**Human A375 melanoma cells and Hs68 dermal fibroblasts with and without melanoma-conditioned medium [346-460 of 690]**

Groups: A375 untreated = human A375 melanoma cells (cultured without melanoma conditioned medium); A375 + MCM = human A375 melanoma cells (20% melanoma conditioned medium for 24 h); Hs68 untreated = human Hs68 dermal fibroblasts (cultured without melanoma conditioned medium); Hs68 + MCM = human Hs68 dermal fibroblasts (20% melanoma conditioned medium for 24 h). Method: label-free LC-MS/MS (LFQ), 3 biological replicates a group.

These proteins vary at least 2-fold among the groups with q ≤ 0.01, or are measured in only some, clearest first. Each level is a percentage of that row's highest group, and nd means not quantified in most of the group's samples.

| symbol | protein | A375 untreated | A375 + MCM | Hs68 untreated | Hs68 + MCM |
| --- | --- | --- | --- | --- | --- |
| CRTAP | Cartilage-associated protein | 32 | 41 | 84 | 100 |
| GARS1 | Glycine--tRNA ligase | 37 | 36 | 81 | 100 |
| FTH1 | Ferritin heavy chain | 19 | 31 | 89 | 100 |
| AASDHPPT | L-aminoadipate-semialdehyde dehydrogenase-phosphopantetheinyl transferase | 77 | 100 | 29 | 27 |
| HNRNPA2B1 | Heterogeneous nuclear ribonucleoproteins A2/B1 | 89 | 100 | 49 | 31 |
| RPSA | Small ribosomal subunit protein uS2 | 100 | 93 | 36 | 56 |
| NUTF2 | Nuclear transport factor 2 | 30 | 31 | 75 | 100 |
| VGF | Neurosecretory protein VGF | 69 | 100 | nd | 18 |
| ATP6V1G1 | V-type proton ATPase subunit G 1 | 27 | 38 | 100 | 81 |
| YWHAG | 14-3-3 protein gamma | 82 | 100 | 37 | 51 |
| APPL2 | DCC-interacting protein 13-beta | 34 | 28 | 97 | 100 |
| WNT5A | Protein Wnt-5a | nd | 16 | 74 | 100 |
| EIF6 | Eukaryotic translation initiation factor 6 | 96 | 100 | 26 | 28 |
| YWHAB | 14-3-3 protein beta/alpha | 96 | 100 | 37 | 47 |
| POGLUT3 | Protein O-glucosyltransferase 3 | 29 | 29 | 94 | 100 |
| DNAJA1 | DnaJ homolog subfamily A member 1 | 100 | 65 | nd | 25 |
| CAT | Catalase | 33 | 38 | 100 | 65 |
| EIF3B | Eukaryotic translation initiation factor 3 subunit B | 100 | 92 | 25 | 39 |
| PLAA | Phospholipase A-2-activating protein | 100 | 99 | 30 | 35 |
| ACOX1 | Peroxisomal acyl-coenzyme A oxidase 1 | 24 | 24 | 100 | 80 |
| SRP72 | Signal recognition particle subunit SRP72 | 84 | 100 | 61 | 26 |
| SEPTIN2 | Septin-2 | 34 | 33 | 100 | 94 |
| QARS1 | Glutamine--tRNA ligase | 96 | 100 | 31 | 39 |
| DPYSL2 | Dihydropyrimidinase-related protein 2 | 33 | 35 | 100 | 87 |
| CSTB | Cystatin-B | 29 | 28 | 100 | 90 |
| DYNLRB1/DYNLRB2 | Dynein light chain roadblock-type 1 | 41 | 29 | 100 | 92 |
| MAP4 | Microtubule-associated protein 4 | 42 | 40 | 78 | 100 |
| PDXK | Pyridoxal kinase | 21 | 20 | 97 | 100 |
| P3H1 | Prolyl 3-hydroxylase 1 | 35 | 38 | 83 | 100 |
| ACLY | ATP-citrate synthase | 42 | 44 | 77 | 100 |
| NSFL1C | NSFL1 cofactor p47 | 98 | 100 | 33 | 44 |
| FEN1 | Flap endonuclease 1 | 100 | 82 | nd | 21 |
| ENAH | Protein enabled homolog | 100 | 93 | 62 | 26 |
| SPATS2L | SPATS2-like protein | 91 | 100 | nd | 26 |
| PDIA3 | Protein disulfide-isomerase A3 | 44 | 46 | 93 | 100 |
| PPP3CA/PPP3CB | Protein phosphatase 3 catalytic subunit alpha | 24 | 31 | 100 | 59 |
| UBAP2L | Ubiquitin-associated protein 2-like | 100 | 93 | nd | 26 |
| SERPINB2 | Plasminogen activator inhibitor 2 | nd | nd | 27 | 100 |
| XPOT | Exportin-T | 100 | 89 | 31 | 35 |
| PFAS | Phosphoribosylformylglycinamidine synthase | 100 | 82 | 37 | 31 |
| EIF3L | Eukaryotic translation initiation factor 3 subunit L | 100 | 77 | nd | 27 |
| DSTN | Destrin | 44 | 45 | 100 | 95 |
| IPO7 | Importin-7 | 100 | 98 | 30 | 49 |
| SNX1 | Sorting nexin-1 | 100 | 91 | 25 | 32 |
| GNE | Bifunctional UDP-N-acetylglucosamine 2-epimerase/N-acetylmannosamine kinase | 100 | 86 | nd | 26 |
| SEC24D | Protein transport protein Sec24D | 33 | nd | 100 | 88 |
| CALM3/CALM2/CALM1 | Calmodulin-3 | 45 | 42 | 100 | 86 |
| MAT2A | S-adenosylmethionine synthase isoform type-2 | 99 | 100 | 33 | 49 |
| USP14 | Ubiquitin carboxyl-terminal hydrolase 14 | 39 | 39 | 100 | 95 |
| ISG15 | Ubiquitin-like protein ISG15 | nd | 20 | 100 | 73 |
| NUDC | Nuclear migration protein nudC | 91 | 100 | 39 | 44 |
| DDX17 | Probable ATP-dependent RNA helicase DDX17 | 94 | 100 | 35 | 37 |
| UBA6 | Ubiquitin-like modifier-activating enzyme 6 | 44 | 41 | 86 | 100 |
| SORD | Sorbitol dehydrogenase | 95 | 100 | 29 | 31 |
| PLPBP | Pyridoxal phosphate homeostasis protein | 33 | 38 | 94 | 100 |
| ERP29 | Endoplasmic reticulum resident protein 29 | 39 | 38 | 86 | 100 |
| CHORDC1 | Cysteine and histidine-rich domain-containing protein 1 | 86 | 100 | 35 | 42 |
| AIMP1 | Aminoacyl tRNA synthase complex-interacting multifunctional protein 1 | 100 | 88 | 34 | 53 |
| GSTM2 | Glutathione S-transferase Mu 2 | 20 | 35 | 82 | 100 |
| PPA1 | Inorganic pyrophosphatase | 43 | 41 | 84 | 100 |
| TIMP1 | Metalloproteinase inhibitor 1 | nd | 16 | nd | 100 |
| H2AC14/H2AC12/H2AJ/… | Histone H2A type 1-J | 86 | 100 | 25 | 32 |
| PRDX3 | Thioredoxin-dependent peroxide reductase, mitochondrial | 22 | 24 | 100 | 37 |
| ARPC2 | Actin-related protein 2/3 complex subunit 2 | 39 | 38 | 100 | 96 |
| DUT | Deoxyuridine 5'-triphosphate nucleotidohydrolase, mitochondrial | 100 | 63 | nd | 30 |
| DPP3 | Dipeptidyl peptidase 3 | 40 | 44 | 100 | 90 |
| HSBP1 | Heat shock factor-binding protein 1 | 94 | 100 | 34 | 39 |
| EMILIN1 | EMILIN-1 | 37 | 35 | 83 | 100 |
| LIMS1 | LIM and senescent cell antigen-like-containing domain protein 1 | 24 | 46 | 94 | 100 |
| XRCC5 | X-ray repair cross-complementing protein 5 | 100 | 77 | 36 | 27 |
| ACTN4 | Alpha-actinin-4 | 45 | 46 | 100 | 88 |
| TPD52L2 | Tumor protein D54 | 100 | 93 | 41 | 34 |
| LRRFIP1 | Leucine-rich repeat flightless-interacting protein 1 | 81 | 100 | 28 | 29 |
| ARPC1A | Actin-related protein 2/3 complex subunit 1A | 26 | 26 | 100 | 88 |
| TALDO1 | Transaldolase | 43 | 41 | 100 | 74 |
| RAB5C | Ras-related protein Rab-5C | 69 | 100 | 44 | 31 |
| GSTO1 | Glutathione S-transferase omega-1 | 43 | 48 | 90 | 100 |
| ASNS | Asparagine synthetase [glutamine-hydrolyzing] | 41 | 32 | 39 | 100 |
| AHNAK | Neuroblast differentiation-associated protein AHNAK | 41 | 39 | 88 | 100 |
| ATL3 | Atlastin-3 | 31 | 37 | 72 | 100 |
| HNRNPL | Heterogeneous nuclear ribonucleoprotein L | 87 | 100 | 40 | 36 |
| ADH5 | Alcohol dehydrogenase class-3 | 49 | 41 | 100 | 85 |
| CNBP | CCHC-type zinc finger nucleic acid binding protein | 100 | 99 | 30 | 49 |
| CMPK1 | UMP-CMP kinase | 45 | 43 | 72 | 100 |
| CKB | Creatine kinase B-type | nd | 26 | 100 | 93 |
| EEF1E1 | Eukaryotic translation elongation factor 1 epsilon-1 | 96 | 100 | 36 | 46 |
| GFUS | GDP-L-fucose synthase | 43 | 39 | 100 | 73 |
| PCNP | PEST proteolytic signal-containing nuclear protein | 95 | 100 | 30 | 29 |
| ERGIC1 | Endoplasmic reticulum-Golgi intermediate compartment protein 1 | 38 | 50 | 100 | 96 |
| PPP2CB/PPP2CA | Serine/threonine-protein phosphatase 2A catalytic subunit beta isoform | 49 | 42 | 90 | 100 |
| DDX39B | Spliceosome RNA helicase DDX39B | 100 | 93 | 36 | 30 |
| PXN | Paxillin | 90 | 100 | 43 | 52 |
| VASP | Vasodilator-stimulated phosphoprotein | 33 | 44 | 100 | 69 |
| BANF1 | Barrier-to-autointegration factor | 34 | 23 | 100 | 38 |
| PAICS | Bifunctional phosphoribosylaminoimidazole carboxylase/phosphoribosylaminoimidazole succinocarboxamide synthetase | 92 | 100 | 39 | 47 |
| TKFC | Triokinase/FMN cyclase | 100 | 96 | 50 | 34 |
| ARL6IP5 | PRA1 family protein 3 | 30 | 41 | 100 | 85 |
| AIP | AH receptor-interacting protein | 100 | 95 | 40 | 36 |
| P4HB | Protein disulfide-isomerase | 41 | 43 | 49 | 100 |
| COLGALT1 | Procollagen galactosyltransferase 1 | 27 | 28 | 100 | 96 |
| ANKFY1 | Rabankyrin-5 | 29 | nd | 100 | nd |
| PFKL | ATP-dependent 6-phosphofructokinase, liver type | 42 | 40 | 88 | 100 |
| PGD | 6-phosphogluconate dehydrogenase, decarboxylating | 46 | 53 | 100 | 92 |
| S100A16 | Protein S100-A16 | 100 | 98 | 43 | 60 |
| EPRS1 | Bifunctional glutamate/proline--tRNA ligase | 90 | 100 | 43 | 58 |
| GART | Trifunctional purine biosynthetic protein adenosine-3 | 100 | 88 | 46 | 55 |
| GDI1 | Rab GDP dissociation inhibitor alpha | 47 | 43 | 87 | 100 |
| NPEPPS | Puromycin-sensitive aminopeptidase | 45 | 45 | 100 | 93 |
| RECQL | ATP-dependent DNA helicase Q1 | 100 | 93 | 41 | 44 |
| ABRACL | Costars family protein ABRACL | 35 | 26 | 72 | 100 |
| AP2B1 | AP-2 complex subunit beta | 49 | 47 | 100 | 97 |
| DCTD | Deoxycytidylate deaminase | 40 | 46 | 100 | 100 |
| SLK | STE20-like serine/threonine-protein kinase | 88 | 100 | nd | 34 |
| DARS1 | Aspartate--tRNA ligase, cytoplasmic | 100 | 94 | 45 | 59 |
| YWHAH | 14-3-3 protein eta | 42 | 50 | 94 | 100 |